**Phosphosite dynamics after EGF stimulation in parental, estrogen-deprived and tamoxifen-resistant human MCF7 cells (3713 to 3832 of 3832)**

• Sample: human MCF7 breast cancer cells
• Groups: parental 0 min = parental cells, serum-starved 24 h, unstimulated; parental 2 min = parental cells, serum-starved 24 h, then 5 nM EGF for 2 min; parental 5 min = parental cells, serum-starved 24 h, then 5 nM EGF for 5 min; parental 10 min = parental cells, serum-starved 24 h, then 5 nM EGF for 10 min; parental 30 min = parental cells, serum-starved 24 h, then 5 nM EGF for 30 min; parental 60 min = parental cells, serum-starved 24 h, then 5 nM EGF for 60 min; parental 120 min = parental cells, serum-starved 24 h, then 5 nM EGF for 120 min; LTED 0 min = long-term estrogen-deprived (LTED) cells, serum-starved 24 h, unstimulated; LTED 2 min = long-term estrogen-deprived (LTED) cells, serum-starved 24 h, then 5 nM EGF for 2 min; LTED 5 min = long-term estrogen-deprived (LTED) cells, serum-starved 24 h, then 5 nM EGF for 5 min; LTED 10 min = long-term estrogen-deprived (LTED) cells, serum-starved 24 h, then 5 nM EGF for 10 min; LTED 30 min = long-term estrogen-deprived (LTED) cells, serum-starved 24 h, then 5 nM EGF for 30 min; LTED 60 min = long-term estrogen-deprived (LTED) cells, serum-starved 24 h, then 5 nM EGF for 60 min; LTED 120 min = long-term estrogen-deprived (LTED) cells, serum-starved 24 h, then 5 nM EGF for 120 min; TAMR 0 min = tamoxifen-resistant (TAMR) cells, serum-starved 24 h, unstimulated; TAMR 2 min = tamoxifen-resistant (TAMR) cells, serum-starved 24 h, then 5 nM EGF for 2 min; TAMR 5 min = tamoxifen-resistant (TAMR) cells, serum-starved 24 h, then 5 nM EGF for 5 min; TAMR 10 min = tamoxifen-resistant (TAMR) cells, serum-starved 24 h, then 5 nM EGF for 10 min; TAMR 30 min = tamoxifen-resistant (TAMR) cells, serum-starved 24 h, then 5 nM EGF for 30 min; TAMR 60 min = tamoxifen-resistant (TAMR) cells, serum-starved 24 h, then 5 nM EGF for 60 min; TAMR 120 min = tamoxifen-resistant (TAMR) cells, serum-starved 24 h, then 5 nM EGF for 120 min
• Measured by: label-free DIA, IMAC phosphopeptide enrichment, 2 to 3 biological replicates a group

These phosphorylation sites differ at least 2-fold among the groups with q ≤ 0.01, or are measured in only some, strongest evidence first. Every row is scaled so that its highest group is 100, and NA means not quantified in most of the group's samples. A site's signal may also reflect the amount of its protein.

Gene	Residue	Protein id	Name	parental 0 min	parental 2 min	parental 5 min	parental 10 min	parental 30 min	parental 60 min	parental 120 min	LTED 0 min	LTED 2 min	LTED 5 min	LTED 10 min	LTED 30 min	LTED 60 min	LTED 120 min	TAMR 0 min	TAMR 2 min	TAMR 5 min	TAMR 10 min	TAMR 30 min	TAMR 60 min	TAMR 120 min
KAZN	S367	Q674X7	Kazrin	100	71	58	57	83	86	85	45	NA	36	35	49	NA	NA	NA	NA	NA	NA	NA	NA	NA
SYNE2	S6361	Q8WXH0	Nesprin-2	68	86	48	69	83	78	72	74	62	78	100	75	91	59	55	36	42	39	49	48	49
PHC3	S272	Q8NDX5	Polyhomeotic-like protein 3	62	72	63	60	59	48	53	99	93	97	100	88	67	73	65	57	79	54	62	52	44
TLN1	S1641	Q9Y490	Talin-1	NA	NA	NA	36	NA	NA	NA	77	90	82	83	NA	86	100	NA	NA	74	75	83	93	87
EDC4	S879	Q6P2E9	Enhancer of mRNA-decapping protein 4	48	53	48	53	52	48	47	49	46	46	37	41	47	54	100	65	61	75	74	82	87
HARS1	S27	P12081	Histidine--tRNA ligase, cytoplasmic	70	51	56	64	58	56	61	55	45	50	38	47	50	57	77	93	100	95	85	87	92
MIDEAS	S461	Q6PJG2	Mitotic deacetylase-associated SANT domain protein	50	50	70	64	52	48	47	51	62	100	100	75	73	71	66	71	99	91	79	81	75
SECISBP2L	S251	Q93073	Selenocysteine insertion sequence-binding protein 2-like	58	63	60	67	57	46	47	NA	39	NA	58	41	46	38	85	68	93	93	100	79	71
SIPA1L3	S1544	O60292	Signal-induced proliferation-associated 1-like protein 3	59	70	47	61	50	42	61	87	86	84	85	100	83	83	56	38	37	47	46	51	45
POLR1A	S1386	O95602	DNA-directed RNA polymerase I subunit RPA1	NA	NA	NA	NA	NA	NA	NA	100	77	92	73	77	84	79	NA	39	37	36	NA	NA	35
RPL13	S140	P26373	Large ribosomal subunit protein eL13	38	40	43	35	45	49	65	63	48	56	40	44	59	48	99	95	100	78	87	75	96
EMD	Y4	P50402	Emerin	NA	NA	NA	NA	NA	NA	NA	64	86	64	70	71	78	100	35	NA	NA	NA	NA	NA	NA
CARMIL2	S1315	Q6F5E8	Capping protein, Arp2/3 and myosin-I linker protein 2	NA	NA	NA	NA	NA	NA	NA	NA	NA	NA	NA	NA	NA	NA	100	44	55	75	72	97	59
DMTN	S226	Q08495	Dematin	42	48	42	43	47	44	51	95	96	100	85	98	84	76	44	34	40	38	35	46	47
TOP2A	S1377	P11388	DNA topoisomerase 2-alpha	50	44	43	44	51	53	49	84	80	64	69	68	75	85	99	100	79	88	94	91	84
KIF1B	S1057	O60333	Kinesin-like protein KIF1B	100	77	78	64	76	85	93	70	68	64	39	60	70	78	50	47	40	41	45	46	63
PABIR1	S189	Q96E09	PPP2R1A-PPP2R2A-interacting phosphatase regulator 1	78	60	50	69	60	67	60	48	44	44	47	40	36	36	100	62	98	61	95	70	83
ZHX3	S604	Q9H4I2	Zinc fingers and homeoboxes protein 3	NA	NA	NA	NA	NA	NA	NA	48	59	68	55	NA	34	NA	97	99	100	99	97	95	66
KIF1B	S1454	O60333	Kinesin-like protein KIF1B	87	86	90	92	100	90	93	81	69	73	78	80	83	63	53	35	39	49	45	47	55
EIF3J	S127	O75822	Eukaryotic translation initiation factor 3 subunit J	45	52	52	55	55	54	52	65	59	58	55	63	60	68	97	100	73	90	99	94	95
CAPZB	S2	P47756	F-actin-capping protein subunit beta	63	63	57	65	58	55	62	46	55	46	NA	44	53	52	95	75	75	98	96	94	100
BRMS1L	S197	Q5PSV4	Breast cancer metastasis-suppressor 1-like protein	56	46	42	53	65	60	65	81	72	87	85	100	94	92	57	68	60	68	78	94	84
BUB1B	S543	O60566	Mitotic checkpoint serine/threonine-protein kinase BUB1 beta	55	35	47	46	45	49	58	78	76	76	87	100	94	84	43	53	45	54	61	62	58
LARP4	S722	Q71RC2	La-related protein 4	63	60	69	88	72	73	63	81	72	100	97	94	83	90	44	55	59	62	68	70	42
CNNM4	S547	Q6P4Q7	Metal transporter CNNM4	43	37	56	46	39	42	41	NA	NA	NA	NA	NA	NA	NA	64	100	51	67	59	73	67
NME2	S122	P22392	Nucleoside diphosphate kinase B	40	41	39	40	41	51	46	41	48	43	41	45	50	47	68	74	63	89	81	100	77
NCL	S563	P19338	Nucleolin	77	69	62	61	69	67	65	93	96	79	95	87	94	100	61	53	66	47	53	59	49
ICE1	S533	Q9Y2F5	Little elongation complex subunit 1	65	73	70	87	64	72	68	43	43	46	53	42	57	42	80	87	100	86	85	73	76
PAICS	S107	P22234	Bifunctional phosphoribosylaminoimidazole carboxylase/phosphoribosylaminoimidazole succinocarboxamide synthetase	53	52	55	42	50	48	52	48	54	49	44	41	45	49	73	80	64	85	64	70	100
HTATSF1	S642	O43719	17S U2 SnRNP complex component HTATSF1	47	49	44	46	49	48	53	75	78	72	76	74	68	86	100	80	77	84	83	89	87
OSBPL8	T774	Q9BZF1	Oxysterol-binding protein-related protein 8	35	75	73	42	66	58	51	58	41	58	52	64	66	59	72	81	100	74	94	96	65
RPS8	S160	P62241	Small ribosomal subunit protein eS8	50	48	NA	41	41	45	42	66	NA	75	65	NA	NA	77	96	100	87	83	NA	91	88
CLASP1	S246	Q7Z460	CLIP-associating protein 1	100	70	77	91	72	82	85	63	57	59	58	59	56	59	55	42	63	48	48	49	59
RER1	S2	O15258	Protein RER1	60	50	49	51	61	58	61	61	63	69	63	75	66	62	82	84	79	87	90	100	94
FUNDC1	S13	Q8IVP5	FUN14 domain-containing protein 1	55	71	68	69	76	84	81	62	39	42	37	37	51	54	67	91	62	93	81	100	100
OSBPL8	S314	Q9BZF1	Oxysterol-binding protein-related protein 8	45	40	41	39	39	41	49	89	95	94	100	94	92	87	46	59	45	45	54	62	71
RAD21	S545	O60216	Double-strand-break repair protein rad21 homolog	45	41	38	41	40	40	46	57	53	53	55	46	45	42	100	99	80	87	82	97	98
STAU1	S176	O95793	Double-stranded RNA-binding protein Staufen homolog 1	53	48	39	48	66	56	59	45	35	44	36	39	49	48	100	80	74	68	86	94	72
EXOSC9	S306	Q06265	Exosome complex component RRP45	65	52	46	58	52	55	61	69	58	63	43	72	62	58	100	88	75	99	88	87	87
KMT5A	S100	Q9NQR1	N-lysine methyltransferase KMT5A	NA	NA	NA	NA	NA	36	NA	85	NA	NA	NA	84	100	82	NA	NA	NA	NA	NA	NA	NA
DYNC2I1	S247	Q8WVS4	Cytoplasmic dynein 2 intermediate chain 1	88	100	79	84	86	74	87	51	53	52	44	49	54	NA	64	42	48	47	50	NA	NA
MCRIP1	S18	C9JLW8	Mapk-regulated corepressor-interacting protein 1	NA	NA	NA	NA	NA	36	NA	52	41	55	79	57	80	100	NA	NA	NA	NA	NA	NA	NA
PAXX	S148	Q9BUH6	Protein PAXX	67	58	71	64	72	77	76	82	78	82	86	93	92	100	55	50	53	58	70	69	65
FLCN	S62	Q8NFG4	Folliculin	92	90	86	78	92	93	100	69	57	63	62	57	55	65	71	55	55	41	43	47	49
MATR3	S766	P43243	Matrin-3	59	40	39	42	43	42	61	49	43	50	43	49	51	51	70	96	66	71	84	78	100
STARD10	S284	Q9Y365	START domain-containing protein 10	100	94	87	97	88	90	87	60	50	55	49	55	55	59	70	45	42	50	55	64	62
HTATSF1	S481	O43719	17S U2 SnRNP complex component HTATSF1	60	39	46	42	38	49	50	100	95	95	71	92	90	92	86	72	49	69	64	73	88
AEBP2	S390	Q6ZN18	Zinc finger protein AEBP2	100	98	97	90	98	95	82	72	76	82	73	78	65	70	41	60	61	57	52	45	41
BCS1L	Y181	Q9Y276	Mitochondrial chaperone BCS1	62	65	63	71	67	71	65	45	49	42	42	48	57	45	80	100	90	94	91	91	95
ANAPC1	S355	Q9H1A4	Anaphase-promoting complex subunit 1	72	77	80	70	64	63	67	79	100	89	73	68	69	69	55	55	55	49	45	49	43
TJP3	S203	O95049	Tight junction protein ZO-3	96	95	90	85	90	100	85	49	50	48	60	43	42	49	81	98	88	88	79	84	79
PKM	S346	P14618	Pyruvate kinase PKM	100	53	100	93	97	100	93	95	77	83	59	59	72	60	59	57	41	49	40	47	37
RAI1	S560	Q7Z5J4	Retinoic acid-induced protein 1	87	80	76	87	100	74	86	44	41	NA	50	56	66	52	39	70	75	57	51	62	75
NKAP	S375	Q8N5F7	NF-kappa-B-activating protein	NA	NA	49	56	56	47	NA	100	86	96	82	90	84	96	68	59	51	51	48	47	NA
LZTS2	S346	Q9BRK4	Leucine zipper putative tumor suppressor 2	100	93	91	91	79	93	83	97	81	75	87	66	80	75	NA	38	60	NA	NA	44	42
MYH9	S1943	P35579	Myosin-9	54	59	51	50	57	52	56	98	94	91	87	80	86	100	62	56	52	58	61	62	62
CEP170B	S721	Q9Y4F5	Centrosomal protein of 170 kDa protein B	NA	NA	NA	NA	NA	NA	NA	72	73	100	67	100	89	69	NA	56	66	67	51	47	NA
RAB3GAP2	S450	Q9H2M9	Rab3 GTPase-activating protein non-catalytic subunit	NA	NA	52	57	61	44	41	69	65	73	90	94	98	80	75	100	88	79	84	73	58
LLGL2	S680	Q6P1M3	LLGL scribble cell polarity complex component 2	60	44	61	63	67	65	69	100	98	93	86	96	86	100	43	89	74	46	42	40	43
NCAPG	S1015	Q9BPX3	Condensin complex subunit 3	41	49	49	46	49	49	59	85	77	73	67	69	77	100	49	50	49	43	44	50	56
GPATCH4	S130	Q5T3I0	G patch domain-containing protein 4	99	89	80	86	92	84	100	53	47	47	45	44	48	46	75	70	58	61	49	53	66
ZC3H15	S360	Q8WU90	Zinc finger CCCH domain-containing protein 15	NA	NA	NA	NA	NA	NA	NA	43	37	40	41	41	41	44	97	71	67	100	82	93	79
PNN	S100	Q9H307	Pinin	76	61	66	40	61	68	78	77	70	55	41	42	47	56	100	83	70	65	62	89	96
FAM83G	S356	A6ND36	Protein FAM83G	53	56	45	48	51	53	54	85	83	81	75	85	80	91	100	69	62	54	64	66	76
ECE1	S36	P42892	Endothelin-converting enzyme 1	63	93	84	82	71	73	80	57	44	46	49	51	63	51	51	73	100	54	51	39	54
MCM6	S219	Q14566	DNA replication licensing factor MCM6	50	48	47	46	46	48	56	97	80	84	75	89	100	79	68	63	52	56	56	67	68
SLC38A10	S802	Q9HBR0	Solute carrier family 38 member 10	NA	NA	NA	NA	NA	NA	NA	NA	NA	43	NA	41	NA	NA	NA	94	NA	NA	NA	NA	100
AHNAK2	S102	Q8IVF2	Protein AHNAK2	NA	NA	NA	NA	NA	NA	NA	100	NA	40	NA	NA	NA	NA	NA	NA	NA	NA	NA	NA	NA
PPP2R5C	T385	Q13362	Serine/threonine-protein phosphatase 2A 56 kDa regulatory subunit gamma isoform	NA	NA	60	44	44	52	50	75	83	80	87	67	70	74	97	100	100	97	99	91	97
SEC16A	S314	O15027	Protein transport protein Sec16A	96	100	98	87	94	95	100	78	89	61	77	70	78	81	83	67	64	47	52	56	54
GMPR2	S28	Q9P2T1	GMP reductase 2	39	52	40	NA	42	51	49	82	76	75	75	82	75	100	NA	41	44	54	49	56	56
WDR4	S391	P57081	tRNA (guanine-N(7)-)-methyltransferase non-catalytic subunit WDR4	70	67	71	67	71	75	75	47	57	51	46	48	43	45	100	89	78	80	83	84	86
SSB	S366	P05455	Lupus La protein	62	62	55	58	64	63	66	47	41	43	44	42	39	46	100	86	78	82	83	82	83
ERBB4	T5	Q15303	Receptor tyrosine-protein kinase erbB-4	NA	NA	NA	NA	NA	NA	NA	NA	NA	100	NA	45	NA	NA	NA	NA	NA	NA	NA	NA	NA
USP42	S1007	Q9H9J4	Ubiquitin carboxyl-terminal hydrolase 42	100	87	78	83	97	87	96	56	57	48	43	43	40	41	87	77	61	67	65	71	60
TNRC6B	S1570	Q9UPQ9	Trinucleotide repeat-containing gene 6B protein	NA	39	57	62	NA	42	47	64	NA	71	100	70	74	78	NA	NA	44	NA	NA	NA	NA
KDM4A	S523	O75164	Lysine-specific demethylase 4A	78	100	86	68	89	83	89	89	74	88	71	77	85	86	46	43	51	46	45	40	52
EPS15L1	S49	Q9UBC2	Epidermal growth factor receptor substrate 15-like 1	54	53	51	47	46	43	57	64	63	60	50	58	62	67	93	91	78	93	92	96	100
SIN3A	S1112	Q96ST3	Paired amphipathic helix protein Sin3a	71	65	60	61	81	76	76	52	45	50	50	46	53	70	99	72	83	70	85	100	78
ATXN1	S775	P54253	Ataxin-1	71	74	77	82	75	79	68	100	96	93	97	82	92	95	53	64	48	51	47	50	50
PUS7	S36	Q96PZ0	Pseudouridylate synthase 7 homolog	NA	NA	NA	NA	63	NA	NA	NA	NA	NA	46	NA	69	NA	NA	NA	NA	43	100	89	NA
NUFIP2	S212	Q7Z417	FMR1-interacting protein NUFIP2	89	95	84	87	93	86	96	53	52	56	53	51	44	48	100	66	57	78	67	76	86
TICRR	S1045	Q7Z2Z1	Treslin	52	51	56	NA	48	51	60	69	71	100	98	75	56	56	NA	51	78	61	40	NA	NA
PHACTR4	S443	Q8IZ21	Phosphatase and actin regulator 4	54	55	47	51	56	52	57	87	71	87	81	81	93	100	51	43	54	64	61	67	61
RHBDF1	S390	Q96CC6	Inactive rhomboid protein 1	43	NA	76	100	95	75	68	46	60	82	79	68	59	NA	50	72	100	85	99	74	62
USP47	S1353	Q96K76	Ubiquitin carboxyl-terminal hydrolase 47	75	67	75	59	80	79	82	85	93	91	96	86	100	94	61	48	54	55	61	54	58
CTNNAL1	S538	Q9UBT7	Alpha-catulin	66	54	42	61	59	79	73	82	86	57	76	85	81	69	100	62	56	76	85	96	89
RFC1	S368	P35251	Replication factor C subunit 1	59	50	58	50	60	57	59	100	93	85	83	83	89	90	94	82	79	80	83	82	81
SEPTIN7	S334	Q16181	Septin-7	55	57	54	56	57	58	50	87	87	83	100	90	89	93	58	60	59	55	55	63	51
DOCK9	S927	Q9BZ29	Dedicator of cytokinesis protein 9	NA	NA	NA	NA	NA	NA	NA	NA	NA	NA	NA	41	NA	44	100	71	80	74	82	91	89
RNF181	S13	Q9P0P0	E3 ubiquitin-protein ligase RNF181	100	94	87	88	89	75	88	NA	NA	53	55	47	60	57	NA	NA	NA	NA	NA	NA	NA
PGR	S227	P06401	Progesterone receptor	100	69	71	56	42	59	65	NA	NA	NA	NA	NA	NA	NA	NA	NA	NA	NA	NA	NA	NA
IRF2BPL	S547	Q9H1B7	Probable E3 ubiquitin-protein ligase IRF2BPL	52	52	48	45	48	52	51	76	76	76	70	73	69	82	99	74	86	81	86	100	95
LMO7	S1510	Q8WWI1	LIM domain only protein 7	62	54	52	54	58	58	49	64	54	57	61	60	54	65	82	59	64	100	93	83	86
LMNB1	T575	P20700	Lamin-B1	57	54	51	51	46	50	52	100	88	77	76	89	82	90	61	65	58	54	51	56	58
FKBP15	S1164	Q5T1M5	FK506-binding protein 15	56	61	53	49	52	51	50	62	58	57	50	54	50	59	100	74	55	72	68	64	68
RFFL	S240	Q8WZ73	E3 ubiquitin-protein ligase rififylin	89	78	93	75	84	90	100	90	90	84	74	79	92	96	55	49	60	57	52	56	65
PHF14	S298	O94880	PHD finger protein 14	45	NA	56	44	46	NA	47	NA	NA	NA	NA	78	84	NA	NA	99	96	85	93	100	95
EIF2AK4	T667	Q9P2K8	eIF-2-alpha kinase GCN2	77	89	82	88	100	95	98	70	63	74	67	66	80	71	50	49	53	56	55	57	61
NUDCD1	S388	Q96RS6	NudC domain-containing protein 1	NA	NA	NA	NA	NA	NA	NA	NA	NA	NA	NA	NA	NA	NA	60	80	61	100	50	79	42
KDM3B	S798	Q7LBC6	Lysine-specific demethylase 3B	NA	NA	NA	NA	NA	NA	NA	NA	NA	NA	49	NA	NA	NA	NA	59	NA	100	48	NA	NA
BAHCC1	S2110	Q9P281	BAH and coiled-coil domain-containing protein 1	80	85	94	81	79	99	100	57	43	55	60	62	57	61	50	NA	51	54	NA	NA	61
SRRM2	S1320	Q9UQ35	Serine/arginine repetitive matrix protein 2	96	97	91	91	86	100	96	63	61	55	51	56	56	67	58	72	54	54	55	47	55
ZNF445	S171	P59923	Zinc finger protein 445	91	96	100	83	84	93	86	63	65	54	73	60	67	67	46	50	51	50	56	52	52
ZFYVE19	S463	Q96K21	Abscission/NoCut checkpoint regulator	70	75	59	69	61	64	72	93	85	100	81	96	78	86	75	67	49	51	55	56	62
SUMO1	S2	P63165	Small ubiquitin-related modifier 1	67	64	58	57	59	62	61	56	55	57	50	53	51	53	100	84	75	79	79	89	84
MTM1	S13	Q13496	Myotubularin	NA	NA	NA	NA	NA	NA	NA	NA	100	NA	67	NA	49	81	NA	63	NA	NA	NA	NA	NA
PRKDC	S4026	P78527	DNA-dependent protein kinase catalytic subunit	58	52	48	48	59	51	56	85	71	69	68	80	83	94	95	100	87	86	80	97	98
SLAIN2	S147	Q9P270	SLAIN motif-containing protein 2	98	82	73	77	70	77	92	100	96	80	92	77	76	89	64	64	57	56	56	50	52
PHLDB2	S980	Q86SQ0	Pleckstrin homology-like domain family B member 2	61	85	100	75	79	79	77	NA	NA	NA	NA	NA	NA	NA	NA	46	55	NA	NA	NA	NA
RPRD2	S374	Q5VT52	Regulation of nuclear pre-mRNA domain-containing protein 2	92	91	85	86	80	100	85	75	66	64	66	64	67	76	52	50	45	51	59	61	73
EEF1A1	Y29	P68104	Elongation factor 1-alpha 1	100	78	76	75	91	81	98	49	46	47	49	46	47	52	78	59	50	73	61	76	68
UBE2M	S28	P61081	NEDD8-conjugating enzyme Ubc12	NA	NA	NA	NA	NA	NA	NA	NA	NA	NA	NA	NA	NA	NA	88	67	48	66	52	85	100
TGS1	T565	Q96RS0	Trimethylguanosine synthase	61	65	60	45	59	50	46	66	64	59	66	58	58	58	100	93	95	84	78	87	72
NDRG3	S361	Q9UGV2	Protein NDRG3	59	NA	100	71	NA	48	NA	NA	NA	NA	NA	NA	NA	NA	NA	NA	NA	NA	NA	NA	NA
UCHL3	S130	P15374	Ubiquitin carboxyl-terminal hydrolase isozyme L3	62	62	54	54	59	67	66	53	50	51	51	48	48	46	75	60	57	90	83	100	93
RAD18	S471	Q9NS91	E3 ubiquitin-protein ligase RAD18	54	53	47	50	52	51	55	79	88	72	84	80	84	100	63	57	47	65	58	61	59
PEBP1	Y81	P30086	Phosphatidylethanolamine-binding protein 1	51	NA	49	47	NA	60	NA	NA	NA	NA	NA	NA	NA	NA	56	79	100	77	85	NA	NA
CAMKK1	S475	Q8N5S9	Calcium/calmodulin-dependent protein kinase kinase 1	76	52	48	78	49	55	70	NA	NA	NA	NA	NA	NA	NA	71	53	61	100	93	78	71
LEMD2	S5	Q8NC56	LEM domain-containing protein 2	59	59	49	52	57	59	53	78	68	65	65	65	67	74	95	100	74	68	71	79	88